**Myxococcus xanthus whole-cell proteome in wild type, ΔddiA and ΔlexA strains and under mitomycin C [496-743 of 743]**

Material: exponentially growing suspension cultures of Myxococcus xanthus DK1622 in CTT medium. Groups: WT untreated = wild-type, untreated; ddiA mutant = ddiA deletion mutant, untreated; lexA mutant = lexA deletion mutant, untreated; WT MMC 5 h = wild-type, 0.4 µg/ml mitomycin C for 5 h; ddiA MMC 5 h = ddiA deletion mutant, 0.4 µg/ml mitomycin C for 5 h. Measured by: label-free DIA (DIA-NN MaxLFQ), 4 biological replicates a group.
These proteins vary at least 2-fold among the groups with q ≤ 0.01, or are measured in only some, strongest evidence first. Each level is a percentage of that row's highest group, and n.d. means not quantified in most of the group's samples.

| gene name | protein id | protein name | WT untreated | ddiA mutant | lexA mutant | WT MMC 5 h | ddiA MMC 5 h |
| --- | --- | --- | --- | --- | --- | --- | --- |
| accA | Q1D555 | Acetyl-coenzyme A carboxylase carboxyl transferase subunit alpha | 62 | 100 | 77 | 48 | 75 |
| MXAN_3504 | Q1D6M5 | Putative lipoprotein | 45 | 93 | 100 | 51 | 80 |
| MXAN_4015 | Q1D578 | Tetratricopeptide repeat protein | 64 | 100 | 92 | 37 | 58 |
| MXAN_3485 | Q1D6P3 | Putative 4'-phosphopantetheinyl transferase | 87 | 100 | 40 | 72 | 72 |
| MXAN_7464 | Q1CVK5 | Uncharacterized protein | 55 | 49 | 29 | 62 | 100 |
| MXAN_0818 | Q1DE42 | MotA/TolQ/ExbB proton channel family protein | 93 | 71 | 100 | 72 | 48 |
| MXAN_7168 | Q1CWE2 | Uncharacterized protein | 80 | 65 | 48 | 100 | 94 |
| MXAN_1368 | Q1DCJ8 | Putative prepilin-type N-terminal cleavage/methylation domain protein | 100 | 99 | 33 | 92 | 50 |
| MXAN_4133 | Q1D4W5 | DUF1015 domain-containing protein | 56 | 100 | 36 | 59 | 76 |
| MXAN_1149 | Q1DD64 | Uncharacterized protein | 37 | 38 | 100 | 40 | 38 |
| MXAN_0159 | Q1DFY1 | Uncharacterized protein | 71 | 100 | 45 | 48 | 60 |
| MXAN_1967 | Q1DAX1 | Putative peptidase, S8 (Subtilisin) family | 40 | 37 | n.d. | 100 | 73 |
| MXAN_3401 | Q1D6X5 | Aspartate ammonia-lyase | 58 | 82 | 100 | 32 | 43 |
| MXAN_0091 | Q1DG49 | Efflux transporter, HAE1 family, MFP subunit | 46 | 33 | 100 | 52 | 35 |
| MXAN_5715 | Q1D0H0 | Response regulator/putative sensor histidine kinase | 84 | 100 | 39 | 76 | 83 |
| MXAN_1509 | Q1DC62 | Ser/Thr protein phosphatase family protein | 22 | 21 | 100 | 31 | 43 |
| mvk | Q1D2E9 | Mevalonate kinase | 53 | 100 | 89 | 47 | 83 |
| iscU | Q1D2G5 | FeS cluster assembly scaffold IscU | 75 | 100 | 45 | 46 | 56 |
| MXAN_5454 | Q1D176 | Peptidase, M36 (Fungalysin) family | 48 | 16 | 100 | 70 | n.d. |
| MXAN_5474 | Q1D157 | Uncharacterized protein | 67 | 100 | 33 | 39 | 29 |
| MXAN_0683 | Q1DEH2 | Cytochrome P450 family protein | 66 | 100 | 41 | 58 | 98 |
| MXAN_2841 | Q1D8H1 | Aldehyde dehydrogenase family protein | 79 | 69 | 49 | 100 | 74 |
| cas3 | Q1CWU0 | CRISPR-associated helicase Cas3 | 59 | 33 | 52 | 100 | 45 |
| MXAN_4838 | Q1D2X4 | Amidase family protein | 48 | 68 | 100 | 49 | 77 |
| MXAN_3122 | Q1D7P8 | Putative monooxygenase subunit | 75 | 43 | 100 | 59 | 56 |
| MXAN_6460 | Q1CYE0 | Conserved domain protein | 70 | 100 | 54 | 50 | 45 |
| MXAN_2097 | Q1DAJ8 | Beta-ketoacyl synthase N-terminal domain-containing protein | 76 | 100 | 37 | 72 | 83 |
| MXAN_4079 | Q1D516 | Non-ribosomal peptide synthetase | 56 | 58 | 47 | 88 | 100 |
| MXAN_1695 | Q1DBM7 | Putative permease | 100 | 62 | 40 | 87 | 67 |
| MXAN_3383 | Q1D6Z3 | Uncharacterized protein | 57 | 99 | 92 | 47 | 100 |
| MXAN_2435 | Q1D9L8 | TPR domain protein | 67 | 100 | 74 | 43 | 56 |
| MXAN_2434 | Q1D9L9 | Uncharacterized protein | 38 | 100 | 51 | 31 | 64 |
| MXAN_3837 | Q1D5Q4 | Cyclic nucleotide-binding domain protein | 59 | 100 | 93 | 49 | 72 |
| MXAN_6998 | Q1CWW2 | DNA-binding protein | 74 | 57 | 100 | 63 | 48 |
| MXAN_3403 | Q1D6X3 | 6-O-methylguanine DNA methyltransferase, DNA-binding domain protein | 80 | 100 | 41 | 56 | 45 |
| MXAN_6317 | Q1CYT1 | Serine/threonine protein kinase | 100 | 95 | 46 | 74 | 52 |
| MXAN_3974 | Q1D5B9 | Histidine kinase | 100 | 91 | 50 | 92 | 99 |
| MXAN_0713 | Q1DEE2 | Methyltransferase, CheR family | 100 | 99 | 33 | 92 | 53 |
| MXAN_0928 | Q1DDT4 | Histidine kinase | 92 | 100 | 49 | 64 | 38 |
| MXAN_4430 | Q1D422 | Uncharacterized protein | 77 | 100 | 53 | 41 | 46 |
| alsS | Q1D8G9 | Acetolactate synthase | 84 | 44 | 100 | 90 | 62 |
| MXAN_0884 | Q1DDX8 | Conserved domain protein | 86 | 75 | 38 | 87 | 100 |
| MXAN_0634 | Q1DEM1 | Wire protein | 41 | 69 | 78 | 62 | 100 |
| MXAN_6535 | Q1CY66 | PTS system, mannose/fructose/sorbose family, IIA component | 100 | 82 | 61 | 69 | 49 |
| MXAN_1705 | Q1DBL7 | Uncharacterized protein | 94 | 100 | 41 | 65 | 72 |
| MXAN_5256 | Q1D1R5 | Uncharacterized protein | 58 | 45 | 100 | 67 | 61 |
| MXAN_1101 | Q1DDB2 | UDP-N-acetylglucosamine 2-epimerase | 74 | 89 | 39 | 100 | 90 |
| MXAN_6346 | Q1CYQ3 | Lipoprotein | 93 | 90 | 30 | 100 | 95 |
| MXAN_0103 | Q1DG37 | Uncharacterized protein | 94 | 82 | 37 | 100 | 77 |
| cynT | Q1D328 | Carbonic anhydrase | 92 | 100 | 37 | 59 | 56 |
| MXAN_5526 | Q1D104 | UPF0178 protein MXAN_5526 | 59 | 100 | 90 | 40 | 67 |
| MXAN_3770 | Q1D5X1 | YprB ribonuclease H-like domain-containing protein | 76 | 100 | 46 | 63 | 73 |
| MXAN_5496 | Q1D134 | ArsC family protein | 77 | 100 | 43 | 66 | 24 |
| MXAN_3011 | Q1D803 | Putative transporter | 41 | 39 | 100 | 54 | 57 |
| MXAN_0976 | Q1DDN6 | Putative lipoprotein | 76 | 67 | 41 | 100 | 99 |
| MXAN_2362 | Q1D9U1 | Glycosyl transferase, group 1 family protein | 62 | 47 | 100 | 61 | 57 |
| greB | Q1D7I6 | Transcription elongation factor GreB | 45 | 66 | 49 | 74 | 100 |
| MXAN_4475 | Q1D3X9 | ATP-dependent helicase, DEAD/DEAH box family | 100 | 86 | n.d. | 31 | 82 |
| MXAN_0355 | Q1DFE4 | Putative pilus biogenesis operon protein | 97 | 59 | 37 | 100 | 61 |
| MXAN_2251 | Q1DA51 | Glycine betaine/L-proline ABC transporter,periplasmic substrate-binding protein | 48 | 43 | 100 | 46 | 50 |
| MXAN_7409 | Q1CVQ8 | DUF3817 domain-containing protein | 54 | 46 | 62 | 59 | 100 |
| MXAN_4323 | Q1D4C5 | Putative lipoprotein | 41 | 42 | 90 | 100 | 96 |
| rpoZ | Q1D2S6 | DNA-directed RNA polymerase subunit omega | 73 | 100 | 65 | 38 | 57 |
| MXAN_0732 | Q1DEC5 | Response regulator | 66 | 100 | 85 | 44 | 65 |
| MXAN_2531 | Q1D9C3 | Conserved domain protein | 41 | 39 | n.d. | 73 | 100 |
| MXAN_4423 | Q1D429 | Predicted DNA-binding protein ribbon-helix-helix domain-containing protein | 68 | 100 | 48 | 35 | 29 |
| MXAN_4604 | Q1D3K1 | JmjC domain-containing protein | 64 | 100 | 34 | 58 | 59 |
| MXAN_6263 | Q1CYY1 | Radical SAM core domain-containing protein | 64 | 70 | 50 | 98 | 100 |
| MXAN_4995 | Q1D2H2 | DTW domain protein | 65 | 92 | 100 | 41 | 54 |
| MXAN_0890 | Q1DDX2 | Uncharacterized protein | 58 | 100 | 98 | 41 | 63 |
| MXAN_4603 | Q1D3K2 | Radical SAM domain protein | 76 | 100 | n.d. | 44 | 38 |
| MXAN_4067 | Q1D528 | ThiS family protein | 70 | 100 | 68 | 47 | 56 |
| MXAN_0893 | Q1DDW9 | Thioredoxin domain-containing protein | 100 | 90 | 69 | 76 | 47 |
| mbhA | Q1CWP9 | Myxobacterial hemagglutinin | 100 | 81 | 44 | 92 | 94 |
| MXAN_4000 | Q1D593 | Non-ribosomal peptide synthetase | 90 | 100 | 46 | 80 | 85 |
| MXAN_3943 | Q1D5F0 | Cytochrome P450 family protein | 88 | 69 | 36 | 100 | 83 |
| MXAN_4600 | Q1D3K5 | Radical SAM domain protein | 82 | 100 | 43 | 44 | 44 |
| MXAN_3746 | Q1D5Z5 | Oxidoreductase, short chain dehydrogenase/reductase family | 54 | 100 | 92 | 45 | 62 |
| MXAN_5840 | Q1D046 | Prephenate dehydrogenase/chorismate mutase | 87 | 100 | 37 | 54 | 61 |
| MXAN_2458 | Q1D9J5 | DUF1521 domain-containing protein | 63 | 100 | 93 | 41 | 62 |
| MXAN_4417 | Q1D435 | Acetyltransferase, GNAT family | 94 | 100 | 39 | 86 | 90 |
| MXAN_3347 | Q1D728 | HNH endonuclease domain protein | 70 | 69 | 35 | 100 | 81 |
| MXAN_4833 | Q1D2X9 | Uncharacterized protein | 65 | 100 | 76 | 40 | 75 |
| MXAN_2849 | Q1D8G3 | ATP-grasp domain-containing protein | 38 | n.d. | 76 | 84 | 100 |
| MXAN_3807 | Q1D5T4 | Lipid A deacylase LpxR family protein | 62 | 72 | 47 | 90 | 100 |
| MXAN_5795 | Q1D091 | Exonuclease | 85 | 100 | 80 | 43 | 54 |
| MXAN_0947 | Q1DDR5 | RNA polymerase sigma-70 factor, ECF subfamily | 49 | 42 | 100 | 50 | 62 |
| MXAN_2339 | Q1D9W4 | Siroheme synthase N-terminal domain protein | 65 | 46 | 37 | 100 | 60 |
| MXAN_0676 | Q1DEH9 | Aha1 domain protein | 76 | 100 | 91 | 47 | 73 |
| MXAN_1583 | Q1DBY8 | Putative membrane protein | 75 | 49 | 100 | 75 | 63 |
| MXAN_4409 | Q1D443 | JmjC domain protein | 68 | 71 | 43 | 79 | 100 |
| MXAN_6512 | Q1CY88 | Uncharacterized protein | 100 | 84 | 31 | 73 | 57 |
| MXAN_0092 | Q1DG48 | Efflux transporter, HAE1 family, inner membrane component | 63 | 43 | 100 | 69 | 42 |
| spoVG | Q1D295 | Putative septation protein SpoVG | 46 | 100 | n.d. | 44 | 89 |
| MXAN_6155 | Q1CZ87 | Alkylphosphonate utilization operon protein PhnA | 54 | 95 | 100 | 39 | 57 |
| MXAN_6315 | Q1CYT3 | Sensor histidine kinase/response regulator | 67 | 93 | 25 | 100 | 84 |
| MXAN_1981 | Q1DAV7 | Lipoprotein | 61 | 80 | 45 | 99 | 100 |
| MXAN_1931 | Q1DAZ8 | Nucleoid-associated protein MXAN_1931 | 65 | 100 | 97 | 42 | 56 |
| mdoH | Q1D9S0 | Periplasmic glucan biosynthesis protein | 100 | 73 | 36 | 78 | 59 |
| MXAN_2315 | Q1D9Y8 | RIO1 family protein | 77 | 100 | 74 | 50 | 77 |
| MXAN_5037 | Q1D2D1 | Uncharacterized protein | 78 | 82 | 39 | 86 | 100 |
| MXAN_4252 | Q1D4J6 | Sigma-54 dependent DNA-binding response regulator | 74 | 100 | 92 | 48 | 69 |
| MXAN_1532 | Q1DC39 | DNA topoisomerase domain protein | 85 | 100 | 68 | 49 | 61 |
| MXAN_7005 | Q1CWV5 | Putative lipoprotein | 95 | 100 | 40 | 78 | 66 |
| MXAN_0930 | Q1DDT2 | Serine/threonine protein kinase | 66 | 100 | 64 | 48 | 88 |
| MXAN_2351 | Q1D9V2 | CBS domain protein | 80 | 60 | 100 | 73 | 42 |
| MXAN_0354 | Q1DFE5 | Pilus biogenesis protein, TadE family | 100 | 77 | 43 | 95 | 75 |
| MXAN_0948 | Q1DDR4 | Putative zinc-finger domain-containing protein | 84 | 100 | 46 | 79 | 70 |
| MXAN_4841 | Q1D2X1 | Putative serine/threonine protein kinase | 57 | 51 | 100 | 28 | 50 |
| MXAN_6674 | Q1CXT2 | Putative lipoprotein | 100 | 52 | n.d. | 35 | n.d. |
| MXAN_3728 | Q1D610 | Putative lipoprotein | 56 | 43 | 99 | 100 | 59 |
| MXAN_7092 | Q1CWL8 | Uncharacterized protein | n.d. | n.d. | n.d. | 32 | 100 |
| MXAN_0742 | Q1DEB5 | Uncharacterized protein | 66 | 100 | 78 | 45 | 59 |
| MXAN_4568 | Q1D3N7 | Putative lipoprotein | 68 | 69 | 47 | 100 | 95 |
| MXAN_7004 | Q1CWV6 | Uncharacterized protein | 100 | 91 | 49 | 91 | 83 |
| MXAN_1546 | Q1DC25 | Uncharacterized protein | 88 | 100 | 50 | 71 | 73 |
| nla6 | Q1D552 | Sigma-54 dependent DNA-binding reponse regulator Nla6 | 77 | 100 | 44 | 86 | 85 |
| infA | Q1D753 | Translation initiation factor IF-1 | 61 | 100 | 62 | 44 | 48 |
| MXAN_4553 | Q1D3Q2 | Uncharacterized protein | 65 | 100 | 66 | 45 | 65 |
| MXAN_3968 | Q1D5C5 | Conserved domain protein | 76 | 79 | 42 | 100 | 62 |
| MXAN_3914 | Q1D5H9 | PepSY-associated TM helix domain protein | 64 | 48 | 100 | 71 | 53 |
| MXAN_3445 | Q1D6T1 | Uncharacterized protein | 63 | 100 | n.d. | 35 | 44 |
| MXAN_1374 | Q1DCJ2 | VWFA domain-containing protein | 48 | 54 | n.d. | 74 | 100 |
| MXAN_6911 | Q1CX48 | TonB-dependent receptor | 41 | 26 | 100 | 47 | 33 |
| MXAN_0653 | Q1DEK2 | Peptidase, S8A (Subtilisin) subfamily | 78 | 100 | 32 | 48 | 36 |
| MXAN_0738 | Q1DEB9 | TadE-like domain-containing protein | 97 | 100 | 47 | 74 | 71 |
| acyP | Q1D0P6 | Acylphosphatase | 86 | 100 | 47 | 67 | 52 |
| MXAN_1052 | Q1DDG0 | O-antigen polymerase family protein | 100 | 90 | 44 | 81 | 63 |
| MXAN_1811 | Q1DBB6 | PBS lyase HEAT-like repeat protein | 38 | 35 | 100 | 42 | 43 |
| MXAN_2354 | Q1D9U9 | Metallo-beta-lactamase family protein | 73 | 100 | 45 | 69 | 77 |
| fabZ | Q1D386 | 3-hydroxyacyl-[acyl-carrier-protein] dehydratase FabZ | 67 | 63 | 100 | 76 | 33 |
| MXAN_1117 | Q1DD96 | Putative lipoprotein | 57 | 100 | n.d. | 40 | 52 |
| MXAN_4311 | Q1D4D7 | Uncharacterized protein | 83 | 50 | 100 | 87 | 65 |
| MXAN_4558 | Q1D3P7 | Uncharacterized protein | 81 | 100 | 95 | 46 | 75 |
| MXAN_5307 | Q1D1L5 | Bacteriocin-protection protein | 65 | 100 | 56 | 38 | 57 |
| MXAN_2949 | Q1D864 | Cation ABC transporter, ATP-binding protein | 50 | 50 | 100 | 56 | 43 |
| MXAN_0599 | Q1DEQ6 | DUF262 domain-containing protein | 96 | 100 | 46 | 65 | 56 |
| MXAN_2095 | Q1DAK0 | TIGR02270 family protein | 73 | 100 | 30 | 52 | 76 |
| MXAN_6078 | Q1CZG0 | Putative cytochrome c | 69 | 42 | 100 | 84 | 58 |
| MXAN_0598 | Q1DEQ7 | Knr4/Smi1-like domain-containing protein | 92 | 100 | 47 | 85 | 84 |
| MXAN_5171 | Q1D1Z9 | Heptosyltransferase | 62 | 61 | 26 | 60 | 100 |
| MXAN_5855 | Q1D031 | Porin | 44 | 58 | 60 | 66 | 100 |
| MXAN_3939 | Q1D5F4 | Enoyl-CoA hydratase/isomerase family protein | 100 | 29 | n.d. | 91 | 28 |
| MXAN_4556 | Q1D3P9 | Lantibiotic dehydratase N-terminal domain-containing protein | 100 | 68 | 89 | 72 | 50 |
| MXAN_5902 | Q1CZY4 | Putative homoserine-O-acetyltransferase | 67 | 49 | 100 | 76 | 58 |
| MXAN_1200 | Q1DD14 | Site-specific recombinase, phage integrase family | 41 | 30 | 100 | 86 | 43 |
| mls | P95329 | Malate synthase | 64 | 71 | 47 | 75 | 100 |
| MXAN_7081 | Q1CWM9 | Putative lipoprotein | 70 | 48 | 100 | 76 | 57 |
| MXAN_3198 | Q1D7H4 | Large Ala/Glu-rich protein | 57 | 100 | 65 | 40 | 55 |
| MXAN_2745 | Q1D8R1 | DnaJ domain protein | 52 | 100 | 80 | 47 | 60 |
| MXAN_2653 | Q1D901 | Uncharacterized protein | 50 | 60 | 100 | 30 | 75 |
| MXAN_3623 | Q1D6B3 | Putative glutathione S-transferase | 71 | 90 | 41 | 75 | 100 |
| MXAN_6980 | Q1CWX9 | DNA-binding response regulator, Fis family | 62 | 100 | 87 | 48 | 54 |
| MXAN_5718 | Q1D0G7 | C4-type zinc finger domain protein, DksA/TraR family | 54 | 100 | 65 | 35 | 54 |
| MXAN_4532 | Q1D3S3 | Non-ribosomal peptide synthase | 90 | 96 | 44 | 100 | 97 |
| MXAN_3271 | Q1D7A3 | Putative lipoprotein | 62 | 49 | 67 | 100 | 91 |
| MXAN_1759 | Q1DBG4 | DNA alkylation repair protein | 100 | 100 | 87 | 62 | 44 |
| MXAN_0371 | Q1DFC8 | Uncharacterized protein | 63 | 100 | 98 | 49 | 100 |
| MXAN_6872 | Q1CX85 | Conserved domain protein | 64 | 88 | 38 | 49 | 100 |
| MXAN_2377 | Q1D9S6 | DUF423 domain-containing protein | 40 | 37 | 81 | 72 | 100 |
| MXAN_1964 | Q1DAX4 | DUF2795 domain-containing protein | 59 | 100 | 47 | 38 | 73 |
| MXAN_4534 | Q1D3S1 | Chitinase, class I | 93 | 100 | n.d. | 64 | 37 |
| MXAN_6300 | Q1CYU8 | SprT-like domain-containing protein | 74 | 86 | 48 | 84 | 100 |
| MXAN_0850 | Q1DE11 | Oxidoreductase, molybdopterin-binding | 76 | 91 | 47 | 82 | 100 |
| MXAN_0931 | Q1DDT1 | Sensory box histidine kinase/response regulator | 80 | 100 | 47 | 70 | 71 |
| MXAN_6999 | Q1CWW1 | TIGR02265 family protein | 100 | 76 | 47 | 60 | 71 |
| MXAN_6741 | Q1CXL5 | Albicidin resistance domain protein | 28 | 48 | 100 | n.d. | n.d. |
| MXAN_0238 | Q1DFQ4 | DUF1990 domain-containing protein | 100 | 77 | 39 | 71 | 38 |
| MXAN_3813 | Q1D5S8 | Bacteriocin-protection protein | 88 | 100 | 74 | 64 | 49 |
| MXAN_7306 | Q1CW04 | DUF2845 domain-containing protein | 100 | 87 | 49 | 69 | 60 |
| MXAN_3015 | Q1D7Z9 | DnaJ domain protein | 68 | 100 | 95 | 47 | 65 |
| MXAN_1134 | Q1DD79 | Adenylate/guanylate cyclase domain protein | 79 | 86 | 47 | 99 | 100 |
| rtcA | Q1D2I6 | RNA 3'-terminal phosphate cyclase | 58 | 56 | 100 | 50 | 55 |
| hscB | Q1D2G3 | Co-chaperone protein HscB homolog | 74 | 100 | 88 | 50 | 63 |
| MXAN_4401 | Q1D449 | Amidinotransferase family protein | 65 | 100 | n.d. | 44 | 64 |
| MXAN_2100 | Q1DAJ5 | Uncharacterized protein | 58 | 100 | n.d. | 44 | 63 |
| MXAN_3263 | Q1D7B1 | Putative glycosyltransferase | 34 | 57 | 77 | 94 | 100 |
| MXAN_1979 | Q1DAV9 | ThiF domain protein | 69 | 100 | 81 | 48 | 75 |
| MXAN_2556 | Q1D998 | Phosphatidate cytidylyltransferase | 71 | 44 | 75 | 71 | 100 |
| MXAN_0639 | Q1DEL6 | Adenylate/guanylate cyclase domain protein | 73 | 48 | 100 | 75 | 48 |
| MXAN_1677 | Q1DBP4 | Transcriptional regulator, TetR family | 80 | 100 | 88 | 48 | 71 |
| MXAN_6683 | Q1CXS3 | Conserved domain protein | 85 | 100 | 43 | 67 | 75 |
| MXAN_6541 | Q1CY60 | NAD+ kinase | 45 | 44 | 100 | 52 | 50 |
| MXAN_7241 | Q1CW69 | Cyclic nucleotide-binding/patatin-like phospholipase domain protein | 50 | 68 | 60 | 67 | 100 |
| MXAN_5570 | Q1D0W4 | Putative glycerate kinase | n.d. | 45 | 100 | n.d. | n.d. |
| MXAN_3175 | Q1D7J5 | Lipoprotein | 37 | 82 | n.d. | 94 | 100 |
| MXAN_3353 | Q1D723 | Conserved domain protein | 100 | 72 | 76 | 55 | 42 |
| MXAN_5041 | Q1D2C7 | Sigma-54 dependent transcriptional regulator, Fis family | 72 | 100 | 49 | 67 | 81 |
| MXAN_4653 | Q1D3F4 | Putative lipoprotein | 92 | 99 | 46 | 100 | 59 |
| MXAN_4997 | Q1D2H0 | VanW-like domain protein | 53 | 70 | 39 | 73 | 100 |
| MXAN_6023 | Q1CZL5 | Uncharacterized protein | 58 | 100 | 53 | 50 | 62 |
| MXAN_1348 | Q1DCL8 | Methyltransferase domain-containing protein | 64 | 100 | 56 | 41 | 53 |
| MXAN_7298 | Q1CW12 | Cytochrome P450 family protein | 59 | 100 | 34 | 46 | 89 |
| MXAN_0419 | Q1DF83 | Uncharacterized protein | 77 | 94 | 49 | 69 | 100 |
| MXAN_5521 | Q1D109 | Uncharacterized protein | 43 | 100 | 60 | 66 | 76 |
| MXAN_6265 | Q1CYX9 | Monooxygenase, FAD-dependent | 62 | 44 | 37 | 82 | 100 |
| MXAN_3740 | Q1D5Z9 | Uncharacterized protein | 71 | 100 | 76 | 47 | 60 |
| hisG | Q1D4L8 | ATP phosphoribosyltransferase | 37 | 35 | 100 | 49 | 42 |
| MXAN_2713 | Q1D8U3 | M23 peptidase domain protein | 87 | 100 | 49 | 76 | 62 |
| MXAN_6983 | Q1CWX6 | Transcriptional regulator, MerR family | 100 | 94 | 53 | 44 | 48 |
| sigC | Q1CZ33 | RNA polymerase sigma factor | 47 | n.d. | n.d. | 80 | 100 |
| MXAN_3272 | Q1D7A2 | Putative serine/threonine protein kinase | n.d. | n.d. | 47 | 35 | 100 |
| MXAN_6275 | Q1CYX1 | Transcriptional regulator, ArsR family | 93 | 100 | 46 | 70 | 56 |
| MXAN_3815 | Q1D5S6 | Transporter, major facilitator family | 100 | 78 | 55 | 53 | 50 |
| MXAN_3373 | Q1D703 | Tetratricopeptide repeat protein | 47 | 56 | 43 | 100 | 89 |
| MXAN_2395 | Q1D9Q8 | RNA polymerase sigma-70 factor, ECF subfamily | 67 | 51 | 50 | 77 | 100 |
| MXAN_0294 | Q1DFJ9 | Uncharacterized protein | 100 | 85 | n.d. | 69 | 41 |
| MXAN_3404 | Q1D6X2 | FHA domain protein | 78 | 100 | 40 | 62 | 61 |
| MXAN_7466 | Q1CVK3 | Uncharacterized protein | 61 | 48 | 100 | 83 | 77 |
| MXAN_2441 | Q1D9L2 | FliH family protein | 81 | 100 | 77 | 49 | 85 |
| MXAN_1737 | Q1DBI6 | Tetratricopeptide repeat protein | 96 | 100 | 48 | 74 | 68 |
| MXAN_0897 | Q1DDW5 | Hydroxyneurosporene dehydrogenase | 100 | 89 | 47 | 48 | 68 |
| MXAN_4523 | Q1D3T2 | Putative lipoprotein | 47 | 94 | 67 | 91 | 100 |
| FdhD | Q1CVQ3 | Protein FdhD homolog | 46 | 52 | 99 | 80 | 100 |
| MXAN_0257 | Q1DFN5 | TIGR02265 family protein | 100 | 70 | n.d. | 50 | 48 |
| MXAN_1806 | Q1DBC1 | DUF488 domain-containing protein | 74 | 100 | 63 | 41 | 59 |
| MXAN_3931 | Q1D5G2 | Conserved domain protein | 100 | 67 | 48 | 83 | 76 |
| MXAN_2984 | Q1D830 | DHH family/DHHA1 domain protein | 100 | 76 | 46 | 45 | 59 |
| ccmC | Q1D7B8 | Heme exporter protein CcmC | 56 | 44 | 100 | 71 | 82 |
| hisB | Q1D4M3 | Imidazoleglycerol-phosphate dehydratase | 68 | 45 | 92 | 100 | 66 |
| MXAN_6236 | Q1CZ08 | Putative polysaccharide-degrading enzyme | 73 | 100 | 50 | 45 | 65 |
| metN | Q1DDP4 | Methionine import ATP-binding protein MetN | 80 | 49 | 48 | 100 | 65 |
| MXAN_7191 | Q1CWB9 | PPM-type phosphatase domain-containing protein | 56 | 47 | 100 | 72 | 54 |
| MXAN_0904 | Q1DDV8 | B12 binding domain/transcriptional regulator, MerR family | 88 | 94 | 100 | 48 | 64 |
| MXAN_1468 | Q1DC98 | Putative lipoprotein | n.d. | 40 | 100 | n.d. | 95 |
| MXAN_5852 | Q1D034 | Histidine kinase | n.d. | 100 | n.d. | 44 | 79 |
| MXAN_5872 | Q1D014 | DNA-binding protein | 51 | 100 | 62 | 48 | 64 |
| MXAN_0170 | Q1DFX0 | Conserved domain protein | 51 | 42 | 65 | 66 | 100 |
| MXAN_5277 | Q1D1P4 | DUF3943 domain-containing protein | 63 | 43 | 100 | 54 | 63 |
| MXAN_6943 | Q1CX15 | DNA-binding protein | 64 | 66 | 100 | 69 | 46 |
| MXAN_3495 | Q1D6N4 | Fatty acid desaturase family protein | 100 | 62 | n.d. | 83 | 70 |
| MXAN_6388 | Q1CYL1 | Lanthionine synthetase C family protein | 100 | 99 | 42 | 95 | 57 |
| MXAN_5024 | Q1D2E4 | Conserved domain protein | 52 | 45 | 100 | 54 | 51 |
| MXAN_2731 | Q1D8S5 | Sulfatase domain protein | 70 | 100 | n.d. | 48 | 47 |
| MXAN_5576 | Q1D0V8 | Conserved domain protein | 79 | 79 | 49 | 77 | 100 |
| MXAN_2171 | Q1DAC9 | HNH nuclease domain-containing protein | 98 | 100 | 49 | 87 | 78 |
| MXAN_4251 | Q1D4J7 | Histidine kinase | 100 | 77 | 44 | 54 | 58 |
| MXAN_3936 | Q1D5F7 | Polyketide synthase | 48 | 46 | 89 | 84 | 100 |
| MXAN_3244 | Q1D7D0 | Uncharacterized protein | 100 | 90 | n.d. | 49 | 59 |
| MXAN_4840 | Q1D2X2 | Pirin family protein | 100 | 82 | 46 | 89 | 47 |
| MXAN_5096 | Q1D273 | Putative membrane protein | 56 | 52 | 54 | 48 | 100 |
| MXAN_5160 | Q1D210 | DoxD-like family protein | 74 | 49 | 100 | 78 | 71 |
| MXAN_6338 | Q1CYR0 | Sui1 family protein | 65 | 100 | 51 | 46 | 47 |
| MXAN_7185 | Q1CWC5 | DUF3137 domain-containing protein | 95 | 48 | 96 | 100 | 87 |
| MXAN_0104 | Q1DG36 | Aminoglycoside phosphotransferase family protein | 47 | 55 | 71 | 67 | 100 |
| MXAN_4284 | Q1D4G4 | Uncharacterized protein | 50 | 88 | n.d. | 59 | 100 |
| MXAN_2455 | Q1D9J7 | Uncharacterized protein | 66 | 100 | n.d. | 54 | 68 |
| MXAN_1285 | Q1DCT1 | Tryptophan halogenase | 79 | 72 | n.d. | 90 | 100 |